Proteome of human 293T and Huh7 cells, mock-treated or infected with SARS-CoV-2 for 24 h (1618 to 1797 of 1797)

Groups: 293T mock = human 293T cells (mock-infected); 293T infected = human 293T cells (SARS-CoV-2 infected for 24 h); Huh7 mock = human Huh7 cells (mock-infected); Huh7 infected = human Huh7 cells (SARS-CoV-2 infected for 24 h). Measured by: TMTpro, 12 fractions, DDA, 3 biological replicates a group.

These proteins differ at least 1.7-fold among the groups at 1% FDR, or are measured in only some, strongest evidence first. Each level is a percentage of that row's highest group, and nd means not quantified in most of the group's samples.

Transmembrane and ubiquitin-like domain-containing protein 2 (TMUB2): 293T mock = 62, 293T infected = 57, Huh7 mock = 99, Huh7 infected = 100; Nicotinate-nucleotide pyrophosphorylase [carboxylating] (QPRT): 293T mock = 63, 293T infected = 53, Huh7 mock = 100, Huh7 infected = 100; Protein phosphatase 1 regulatory subunit 3D (PPP1R3D): 293T mock = 100, 293T infected = 92, Huh7 mock = 54, Huh7 infected = 51; UPF0461 protein C5orf24 (C5orf24): 293T mock = 95, 293T infected = 100, Huh7 mock = 61, Huh7 infected = 57; Zinc finger homeobox protein 4 (ZFHX4): 293T mock = 100, 293T infected = 90, Huh7 mock = 49, Huh7 infected = 52; Protein mono-ADP-ribosyltransferase PARP12 (PARP12): 293T mock = 61, 293T infected = 56, Huh7 mock = 100, Huh7 infected = 100; Elongin-C (ELOC): 293T mock = 100, 293T infected = 93, Huh7 mock = 57, Huh7 infected = 60; Histone H1.10 (H1-10): 293T mock = 100, 293T infected = 98, Huh7 mock = 61, Huh7 infected = 56; E3 ubiquitin-protein ligase makorin-3 (MKRN3): 293T mock = 48, 293T infected = 44, Huh7 mock = 100, Huh7 infected = 90; Bifunctional epoxide hydrolase 2 (EPHX2): 293T mock = 54, 293T infected = 53, Huh7 mock = 100, Huh7 infected = 92; Di-N-acetylchitobiase (CTBS): 293T mock = 50, 293T infected = 51, Huh7 mock = 100, Huh7 infected = 93; Kinesin-like protein KIF3A (KIF3A): 293T mock = 100, 293T infected = 100, Huh7 mock = 58, Huh7 infected = 56; Transcription elongation factor A protein 1 (TCEA1): 293T mock = 100, 293T infected = 99, Huh7 mock = 58, Huh7 infected = 58; High mobility group protein B3 (HMGB3): 293T mock = 91, 293T infected = 100, Huh7 mock = 56, Huh7 infected = 55; G patch domain-containing protein 1 (GPATCH1): 293T mock = 97, 293T infected = 100, Huh7 mock = 35, Huh7 infected = 34; Zinc finger protein 48 (ZNF48): 293T mock = 90, 293T infected = 100, Huh7 mock = 61, Huh7 infected = 57; Amphiphysin (AMPH): 293T mock = 95, 293T infected = 100, Huh7 mock = 54, Huh7 infected = 52; LYR motif-containing protein 1 (LYRM1): 293T mock = 60, 293T infected = 57, Huh7 mock = 98, Huh7 infected = 100; Biliverdin reductase A (BLVRA): 293T mock = 92, 293T infected = 100, Huh7 mock = 57, Huh7 infected = 59; RE1-silencing transcription factor (REST): 293T mock = 62, 293T infected = 56, Huh7 mock = 100, Huh7 infected = 98; Ras-related protein Rab-40C (RAB40C): 293T mock = 100, 293T infected = 100, Huh7 mock = 55, Huh7 infected = 58; Transmembrane channel-like protein 6 (TMC6): 293T mock = 45, 293T infected = 45, Huh7 mock = 100, Huh7 infected = 98; AN1-type zinc finger protein 6 (ZFAND6): 293T mock = 100, 293T infected = 98, Huh7 mock = 58, Huh7 infected = 62; Cerebellar degeneration-related protein 2 (CDR2): 293T mock = 61, 293T infected = 57, Huh7 mock = 100, Huh7 infected = 95; Collagen alpha-2(IV) chain (COL4A2): 293T mock = 100, 293T infected = 96, Huh7 mock = 58, Huh7 infected = 57; Ras-related protein Rab-3D (RAB3D): 293T mock = 58, 293T infected = 57, Huh7 mock = 94, Huh7 infected = 100; Choline transporter-like protein 2 (SLC44A2): 293T mock = 57, 293T infected = 47, Huh7 mock = 100, Huh7 infected = 78; LON peptidase N-terminal domain and RING finger protein 2 (LONRF2): 293T mock = 99, 293T infected = 100, Huh7 mock = 55, Huh7 infected = 51; Junction-mediating and -regulatory protein (JMY): 293T mock = 91, 293T infected = 100, Huh7 mock = 55, Huh7 infected = 58.
Carbohydrate sulfotransferase 12 (CHST12): 293T mock = 56, 293T infected = 55, Huh7 mock = 94, Huh7 infected = 100; Nischarin (NISCH): 293T mock = 100, 293T infected = 100, Huh7 mock = 57, Huh7 infected = 62; Protein capicua homolog (CIC): 293T mock = 55, 293T infected = 55, Huh7 mock = 87, Huh7 infected = 100; Ran-binding protein 3 (RANBP3): 293T mock = 90, 293T infected = 100, Huh7 mock = 56, Huh7 infected = 59; Thymidylate synthase (TYMS): 293T mock = 89, 293T infected = 100, Huh7 mock = 57, Huh7 infected = 56; Ribonuclease H2 subunit C (RNASEH2C): 293T mock = 89, 293T infected = 100, Huh7 mock = 54, Huh7 infected = 56; Ganglioside GM2 activator (GM2A): 293T mock = 100, 293T infected = 92, Huh7 mock = 56, Huh7 infected = 56; Serine/threonine-protein phosphatase 2B catalytic subunit beta isoform (PPP3CB): 293T mock = 100, 293T infected = 99, Huh7 mock = 57, Huh7 infected = 63; Uncharacterized protein C1orf122 (C1orf122): 293T mock = 100, 293T infected = 94, Huh7 mock = 58, Huh7 infected = 55; Cysteine-rich protein 2 (CRIP2): 293T mock = 100, 293T infected = 94, Huh7 mock = 49, Huh7 infected = 53; Serine/threonine-protein kinase ULK3 (ULK3): 293T mock = 100, 293T infected = 100, Huh7 mock = 59, Huh7 infected = 57; Heat shock 70 kDa protein 6 (HSPA6): 293T mock = 100, 293T infected = 99, Huh7 mock = 54, Huh7 infected = 56; Serine/threonine-protein kinase D1 (PRKD1): 293T mock = 57, 293T infected = 56, Huh7 mock = 100, Huh7 infected = 93; Ski oncogene (SKI): 293T mock = 56, 293T infected = 53, Huh7 mock = 100, Huh7 infected = 82; Peroxisomal membrane protein PEX13 (PEX13): 293T mock = 55, 293T infected = 56, Huh7 mock = 99, Huh7 infected = 100; Ubiquitin-like protein 5 (UBL5): 293T mock = 100, 293T infected = 99, Huh7 mock = 57, Huh7 infected = 57; Lysosomal membrane ascorbate-dependent ferrireductase CYB561A3 (CYB561A3): 293T mock = 59, 293T infected = 55, Huh7 mock = 100, Huh7 infected = 93; Tyrosine-protein phosphatase non-receptor type 3 (PTPN3): 293T mock = 59, 293T infected = 55, Huh7 mock = 97, Huh7 infected = 100; G protein-regulated inducer of neurite outgrowth 1 (GPRIN1): 293T mock = 95, 293T infected = 100, Huh7 mock = 58, Huh7 infected = 63; RING finger and SPRY domain-containing protein 1 (RSPRY1): 293T mock = 58, 293T infected = 58, Huh7 mock = 100, Huh7 infected = 98; Cytoplasmic protein NCK2 (NCK2): 293T mock = 99, 293T infected = 100, Huh7 mock = 60, Huh7 infected = 56; AP-4 complex accessory subunit Tepsin (TEPSIN): 293T mock = 96, 293T infected = 100, Huh7 mock = 54, Huh7 infected = 51; Xylosyltransferase 2 (XYLT2): 293T mock = 55, 293T infected = 56, Huh7 mock = 97, Huh7 infected = 100; NAD(+) hydrolase SARM1 (SARM1): 293T mock = 93, 293T infected = 100, Huh7 mock = 56, Huh7 infected = 57; Craniofacial development protein 1 (CFDP1): 293T mock = 98, 293T infected = 100, Huh7 mock = 60, Huh7 infected = 56; Leucine-rich repeat and calponin homology domain-containing protein 4 (LRCH4): 293T mock = 57, 293T infected = 59, Huh7 mock = 93, Huh7 infected = 100; Protein FAM136A (FAM136A): 293T mock = 53, 293T infected = 58, Huh7 mock = 100, Huh7 infected = 92; NHS-like protein 1 (NHSL1): 293T mock = 55, 293T infected = 57, Huh7 mock = 98, Huh7 infected = 100; Large ribosomal subunit protein bL12m (MRPL12): 293T mock = 100, 293T infected = 87, Huh7 mock = 52, Huh7 infected = 50.
MAP kinase-interacting serine/threonine-protein kinase 1 (MKNK1): 293T mock = 88, 293T infected = 100, Huh7 mock = 56, Huh7 infected = 56; Serine/threonine-protein kinase D3 (PRKD3): 293T mock = 100, 293T infected = 96, Huh7 mock = 56, Huh7 infected = 58; Mitochondrial dynamics protein MID49 (MIEF2): 293T mock = 100, 293T infected = 93, Huh7 mock = 51, Huh7 infected = 45; tRNA (cytosine(72)-C(5))-methyltransferase NSUN6 (NSUN6): 293T mock = 58, 293T infected = 55, Huh7 mock = 100, Huh7 infected = 97; Transmembrane protein 106B (TMEM106B): 293T mock = 59, 293T infected = 56, Huh7 mock = 100, Huh7 infected = 98; Seizure 6-like protein 2 (SEZ6L2): 293T mock = 100, 293T infected = 100, Huh7 mock = 57, Huh7 infected = 57; Arf-GAP with SH3 domain, ANK repeat and PH domain-containing protein 1 (ASAP1): 293T mock = 100, 293T infected = 98, Huh7 mock = 56, Huh7 infected = 58; Charged multivesicular body protein 5 (CHMP5): 293T mock = 90, 293T infected = 100, Huh7 mock = 56, Huh7 infected = 61; [F-actin]-monooxygenase MICAL2 (MICAL2): 293T mock = 58, 293T infected = 48, Huh7 mock = 100, Huh7 infected = 73; MIF4G domain-containing protein (MIF4GD): 293T mock = 95, 293T infected = 100, Huh7 mock = 58, Huh7 infected = 56; Glutamine--fructose-6-phosphate aminotransferase [isomerizing] 2 (GFPT2): 293T mock = 98, 293T infected = 100, Huh7 mock = 54, Huh7 infected = 58; 1-acylglycerol-3-phosphate O-acyltransferase PNPLA3 (PNPLA3): 293T mock = 53, 293T infected = 53, Huh7 mock = 96, Huh7 infected = 100; E3 ubiquitin-protein ligase RNF167 (RNF167): 293T mock = 46, 293T infected = 58, Huh7 mock = 100, Huh7 infected = 93; Collagen alpha-1(XIV) chain (COL14A1): 293T mock = 67, 293T infected = 57, Huh7 mock = 100, Huh7 infected = 94; Protein unc-119 homolog A (UNC119): 293T mock = 94, 293T infected = 100, Huh7 mock = 56, Huh7 infected = 59; Calpastatin (CAST): 293T mock = 93, 293T infected = 100, Huh7 mock = 55, Huh7 infected = 58; Dolichyl-diphosphooligosaccharide--protein glycosyltransferase subunit MAGT1 (MAGT1): 293T mock = 57, 293T infected = 55, Huh7 mock = 100, Huh7 infected = 93; Mitochondrial coenzyme A transporter SLC25A42 (SLC25A42): 293T mock = 57, 293T infected = 62, Huh7 mock = 98, Huh7 infected = 100; BAH and coiled-coil domain-containing protein 1 (BAHCC1): 293T mock = 100, 293T infected = 86, Huh7 mock = 56, Huh7 infected = 54; Spermatogenesis-associated protein 20 (SPATA20): 293T mock = 59, 293T infected = 55, Huh7 mock = 100, Huh7 infected = 97; Guanine nucleotide exchange factor for Rab-3A (RAB3IL1): 293T mock = 62, 293T infected = 53, Huh7 mock = 100, Huh7 infected = 92; tRNA-splicing endonuclease subunit Sen54 (TSEN54): 293T mock = 100, 293T infected = 96, Huh7 mock = 56, Huh7 infected = 56; Phosphatidylinositol 3-kinase regulatory subunit gamma (PIK3R3): 293T mock = 56, 293T infected = 57, Huh7 mock = 100, Huh7 infected = 90; Ras-related protein Rab-30 (RAB30): 293T mock = 50, 293T infected = 64, Huh7 mock = 100, Huh7 infected = 99; BTB/POZ domain-containing protein KCTD1 (KCTD1): 293T mock = 91, 293T infected = 100, Huh7 mock = 55, Huh7 infected = 58; E3 ubiquitin-protein ligase RNF5 (RNF5): 293T mock = 57, 293T infected = 55, Huh7 mock = 100, Huh7 infected = 96; Haloacid dehalogenase-like hydrolase domain-containing protein 2 (HDHD2): 293T mock = 99, 293T infected = 100, Huh7 mock = 56, Huh7 infected = 56; CaM kinase-like vesicle-associated protein (CAMKV): 293T mock = 100, 293T infected = 97, Huh7 mock = 56, Huh7 infected = 51; Teneurin-2 (TENM2): 293T mock = 53, 293T infected = 49, Huh7 mock = 100, Huh7 infected = 94.
Cytoplasmic dynein 2 intermediate chain 1 (DYNC2I1): 293T mock = 96, 293T infected = 100, Huh7 mock = 59, Huh7 infected = 54; Proline-serine-threonine phosphatase-interacting protein 2 (PSTPIP2): 293T mock = 100, 293T infected = 83, Huh7 mock = 46, Huh7 infected = 35; Mitotic-spindle organizing protein 2A (MZT2A): 293T mock = 84, 293T infected = 100, Huh7 mock = 42, Huh7 infected = 29; Carboxypeptidase Q (CPQ): 293T mock = 78, 293T infected = 51, Huh7 mock = 100, Huh7 infected = 96; Centrosomal protein of 97 kDa (CEP97): 293T mock = 100, 293T infected = 100, Huh7 mock = 58, Huh7 infected = 56; Cytochrome c oxidase subunit 7B, mitochondrial (COX7B): 293T mock = 67, 293T infected = 56, Huh7 mock = 100, Huh7 infected = 99; Large ribosomal subunit protein P1 (RPLP1): 293T mock = 100, 293T infected = 79, Huh7 mock = 50, Huh7 infected = 53; Solute carrier family 38 member 6 (SLC38A6): 293T mock = 50, 293T infected = 58, Huh7 mock = 98, Huh7 infected = 100; Neogenin (NEO1): 293T mock = 99, 293T infected = 100, Huh7 mock = 58, Huh7 infected = 60; Sodium-dependent glucose transporter 1 (MFSD4B): 293T mock = 58, 293T infected = 59, Huh7 mock = 98, Huh7 infected = 100; tRNA (carboxymethyluridine(34)-5-O)-methyltransferase ALKBH8 (ALKBH8): 293T mock = 100, 293T infected = 96, Huh7 mock = 56, Huh7 infected = 57; Disintegrin and metalloproteinase domain-containing protein 10 (ADAM10): 293T mock = 55, 293T infected = 64, Huh7 mock = 100, Huh7 infected = 90; Phosphatidylcholine translocator ABCB4 (ABCB4): 293T mock = 54, 293T infected = 55, Huh7 mock = 100, Huh7 infected = 99; Nucleotide triphosphate diphosphatase NUDT15 (NUDT15): 293T mock = 100, 293T infected = 95, Huh7 mock = 54, Huh7 infected = 52; OTU domain-containing protein 3 (OTUD3): 293T mock = 99, 293T infected = 100, Huh7 mock = 51, Huh7 infected = 50; Bax inhibitor 1 (TMBIM6): 293T mock = 48, 293T infected = 61, Huh7 mock = 100, Huh7 infected = 89; Cathepsin F (CTSF): 293T mock = 60, 293T infected = 55, Huh7 mock = 100, Huh7 infected = 96; Dolichyldiphosphatase 1 (DOLPP1): 293T mock = 58, 293T infected = 53, Huh7 mock = 100, Huh7 infected = 88; Protein MANBAL (MANBAL): 293T mock = 60, 293T infected = 57, Huh7 mock = 100, Huh7 infected = 92; Intraflagellar transport protein 57 homolog (IFT57): 293T mock = 100, 293T infected = 94, Huh7 mock = 61, Huh7 infected = 55; Epsilon-sarcoglycan (SGCE): 293T mock = 50, 293T infected = 55, Huh7 mock = 100, Huh7 infected = 100; Armadillo repeat-containing protein 5 (ARMC5): 293T mock = 82, 293T infected = 100, Huh7 mock = 41, Huh7 infected = 32; Ubiquitin/ISG15-conjugating enzyme E2 L6 (UBE2L6): 293T mock = 56, 293T infected = 53, Huh7 mock = 100, Huh7 infected = 91; Stathmin-3 (STMN3): 293T mock = 100, 293T infected = 97, Huh7 mock = 58, Huh7 infected = 52; Sestrin-1 (SESN1): 293T mock = 100, 293T infected = 100, Huh7 mock = 58, Huh7 infected = 58; Centromere protein M (CENPM): 293T mock = 95, 293T infected = 100, Huh7 mock = 56, Huh7 infected = 57; Carboxypeptidase N catalytic chain (CPN1): 293T mock = 62, 293T infected = 53, Huh7 mock = 100, Huh7 infected = 94; Zinc finger protein 800 (ZNF800): 293T mock = 53, 293T infected = 59, Huh7 mock = 97, Huh7 infected = 100; Inositol polyphosphate 1-phosphatase (INPP1): 293T mock = 57, 293T infected = 54, Huh7 mock = 95, Huh7 infected = 100.
Transport and Golgi organization protein 6 homolog (TANGO6): 293T mock = 55, 293T infected = 56, Huh7 mock = 99, Huh7 infected = 100; Phosphatidylserine synthase 1 (PTDSS1): 293T mock = 58, 293T infected = 57, Huh7 mock = 100, Huh7 infected = 93; O-phosphoseryl-tRNA(Sec) selenium transferase (SEPSECS): 293T mock = 52, 293T infected = 53, Huh7 mock = 84, Huh7 infected = 100; COMM domain-containing protein 8 (COMMD8): 293T mock = 100, 293T infected = 86, Huh7 mock = 54, Huh7 infected = 55; Protein kinase C alpha type (PRKCA): 293T mock = 57, 293T infected = 64, Huh7 mock = 100, Huh7 infected = 92; Protein SHQ1 homolog (SHQ1): 293T mock = 100, 293T infected = 100, Huh7 mock = 55, Huh7 infected = 67; Arf-GAP with GTPase, ANK repeat and PH domain-containing protein 1 (AGAP1): 293T mock = 100, 293T infected = 94, Huh7 mock = 54, Huh7 infected = 62; RAC-gamma serine/threonine-protein kinase (AKT3): 293T mock = 100, 293T infected = 100, Huh7 mock = 47, Huh7 infected = 42; Nesprin-3 (SYNE3): 293T mock = 61, 293T infected = 56, Huh7 mock = 100, Huh7 infected = 91; Myeloid-associated differentiation marker (MYADM): 293T mock = 51, 293T infected = 52, Huh7 mock = 99, Huh7 infected = 100; Leucine-rich repeats and immunoglobulin-like domains protein 3 (LRIG3): 293T mock = 59, 293T infected = 55, Huh7 mock = 100, Huh7 infected = 93; CYFIP-related Rac1 interactor B (CYRIB): 293T mock = 91, 293T infected = 100, Huh7 mock = 58, Huh7 infected = 56; Cyclic AMP-responsive element-binding protein 3-like protein 2 (CREB3L2): 293T mock = 58, 293T infected = 56, Huh7 mock = 100, Huh7 infected = 89; Kinesin light chain 3 (KLC3): 293T mock = 100, 293T infected = 93, Huh7 mock = 53, Huh7 infected = 54; Mitotic-spindle organizing protein 2B (MZT2B): 293T mock = 89, 293T infected = 100, Huh7 mock = 50, Huh7 infected = 53; Protein wntless homolog (WLS): 293T mock = 100, 293T infected = 89, Huh7 mock = 46, Huh7 infected = 45; Leydig cell tumor 10 kDa protein homolog (C19orf53): 293T mock = 85, 293T infected = 100, Huh7 mock = 55, Huh7 infected = 59; Protein spire homolog 1 (SPIRE1): 293T mock = 100, 293T infected = 99, Huh7 mock = 61, Huh7 infected = 57; Motor neuron and pancreas homeobox protein 1 (MNX1): 293T mock = 69, 293T infected = 100, Huh7 mock = 48, Huh7 infected = 44; Very long chain fatty acid elongase 5 (ELOVL5): 293T mock = 46, 293T infected = 62, Huh7 mock = 100, Huh7 infected = 88; Centromere protein V (CENPV): 293T mock = 56, 293T infected = 65, Huh7 mock = 100, Huh7 infected = 94; Histone H1.3 (H1-3): 293T mock = 100, 293T infected = 100, Huh7 mock = 53, Huh7 infected = 54; Snurportin-1 (SNUPN): 293T mock = 79, 293T infected = 100, Huh7 mock = 56, Huh7 infected = 54; Sodium- and chloride-dependent glycine transporter 1 (SLC6A9): 293T mock = 66, 293T infected = 53, Huh7 mock = 100, Huh7 infected = 98; BRD4-interacting chromatin-remodeling complex-associated protein (BICRA): 293T mock = 60, 293T infected = 57, Huh7 mock = 100, Huh7 infected = 88; Transcription factor MafG (MAFG): 293T mock = 57, 293T infected = 61, Huh7 mock = 100, Huh7 infected = 96; Protocadherin beta-13 (PCDHB13): 293T mock = 57, 293T infected = 45, Huh7 mock = 93, Huh7 infected = 100; Mothers against decapentaplegic homolog 3 (SMAD3): 293T mock = 97, 293T infected = 100, Huh7 mock = 52, Huh7 infected = 61; Pre-B-cell leukemia transcription factor 2 (PBX2): 293T mock = 100, 293T infected = 89, Huh7 mock = 57, Huh7 infected = 63.
Guanine nucleotide-binding protein subunit alpha-14 (GNA14): 293T mock = 66, 293T infected = 57, Huh7 mock = 100, Huh7 infected = 93; Zinc finger protein 8 (ZNF8): 293T mock = 59, 293T infected = 56, Huh7 mock = 100, Huh7 infected = 88; Complement C4-A (C4A): 293T mock = 61, 293T infected = 57, Huh7 mock = 67, Huh7 infected = 100; Repressor of RNA polymerase III transcription MAF1 homolog (MAF1): 293T mock = 95, 293T infected = 100, Huh7 mock = 55, Huh7 infected = 55; Homeobox protein Hox-D13 (HOXD13): 293T mock = 98, 293T infected = 100, Huh7 mock = 55, Huh7 infected = 58; Zinc finger protein neuro-d4 (DPF1): 293T mock = 98, 293T infected = 100, Huh7 mock = 60, Huh7 infected = 56; Sodium-driven chloride bicarbonate exchanger (SLC4A10): 293T mock = 58, 293T infected = 57, Huh7 mock = 100, Huh7 infected = 90; Zinc finger protein 431 (ZNF431): 293T mock = 46, 293T infected = 39, Huh7 mock = 100, Huh7 infected = 61; Trafficking protein particle complex subunit 2B (TRAPPC2B): 293T mock = 78, 293T infected = 100, Huh7 mock = 58, Huh7 infected = 56; Mitochondrial import inner membrane translocase subunit Tim10 (TIMM10): 293T mock = 60, 293T infected = 53, Huh7 mock = 100, Huh7 infected = 93; Protocadherin beta-8 (PCDHB8): 293T mock = 55, 293T infected = 57, Huh7 mock = 99, Huh7 infected = 100; Tectonin beta-propeller repeat-containing protein 1 (TECPR1): 293T mock = 100, 293T infected = 100, Huh7 mock = 56, Huh7 infected = 53; Receptor-type tyrosine-protein phosphatase mu (PTPRM): 293T mock = 57, 293T infected = 56, Huh7 mock = 92, Huh7 infected = 100; Mitochondrial import inner membrane translocase subunit Tim9 (TIMM9): 293T mock = 61, 293T infected = 55, Huh7 mock = 100, Huh7 infected = 89; Neurobeachin (NBEA): 293T mock = 95, 293T infected = 100, Huh7 mock = 58, Huh7 infected = 58; Ceramide synthase 6 (CERS6): 293T mock = 56, 293T infected = 58, Huh7 mock = 100, Huh7 infected = 94; Zinc finger X-chromosomal protein (ZFX): 293T mock = 50, 293T infected = 46, Huh7 mock = 100, Huh7 infected = 73; 5-hydroxymethyl-dUMP N-hydrolase (DNPH1): 293T mock = 63, 293T infected = 100, Huh7 mock = 50, Huh7 infected = 48; Coiled-coil domain-containing protein 8 (CCDC8): 293T mock = 100, 293T infected = 99, Huh7 mock = 58, Huh7 infected = 53; Rab11 family-interacting protein 5 (RAB11FIP5): 293T mock = 57, 293T infected = 69, Huh7 mock = 99, Huh7 infected = 100; DNA helicase B (HELB): 293T mock = 100, 293T infected = 96, Huh7 mock = 55, Huh7 infected = 72; Arginine/serine-rich protein PNISR (PNISR): 293T mock = 85, 293T infected = 100, Huh7 mock = 57, Huh7 infected = 62; Retinoic acid-induced protein 3 (GPRC5A): 293T mock = 100, 293T infected = 70, Huh7 mock = 56, Huh7 infected = 47; Glucose-6-phosphatase 3 (G6PC3): 293T mock = 51, 293T infected = 73, Huh7 mock = 100, Huh7 infected = 91; ATP-dependent RNA helicase DDX19B (DDX19B): 293T mock = 78, 293T infected = 100, Huh7 mock = 53, Huh7 infected = 57; Lysozyme C (LYZ): 293T mock = 51, 293T infected = 50, Huh7 mock = 100, Huh7 infected = 81; KICSTOR complex protein ITFG2 (ITFG2): 293T mock = 100, 293T infected = 97, Huh7 mock = 57, Huh7 infected = 68; ERBB receptor feedback inhibitor 1 (ERRFI1): 293T mock = 49, 293T infected = 59, Huh7 mock = 100, Huh7 infected = 78; Zinc finger protein 319 (ZNF319): 293T mock = 100, 293T infected = 94, Huh7 mock = 57, Huh7 infected = 56.
WD repeat domain phosphoinositide-interacting protein 3 (WDR45B): 293T mock = 95, 293T infected = 100, Huh7 mock = 57, Huh7 infected = 54; Transmembrane protein 14C (TMEM14C): 293T mock = 56, 293T infected = 80, Huh7 mock = 100, Huh7 infected = 97; Fanconi anemia group G protein (FANCG): 293T mock = 77, 293T infected = 100, Huh7 mock = 58, Huh7 infected = 55; Inhibitor of growth protein 4 (ING4): 293T mock = 73, 293T infected = 100, Huh7 mock = 55, Huh7 infected = 54; U6 snRNA (guanine-N(2))-methyltransferase THUMPD2 (THUMPD2): 293T mock = 99, 293T infected = 100, Huh7 mock = 76, Huh7 infected = 55; DNA fragmentation factor subunit beta (DFFB): 293T mock = 82, 293T infected = 100, Huh7 mock = 63, Huh7 infected = 57.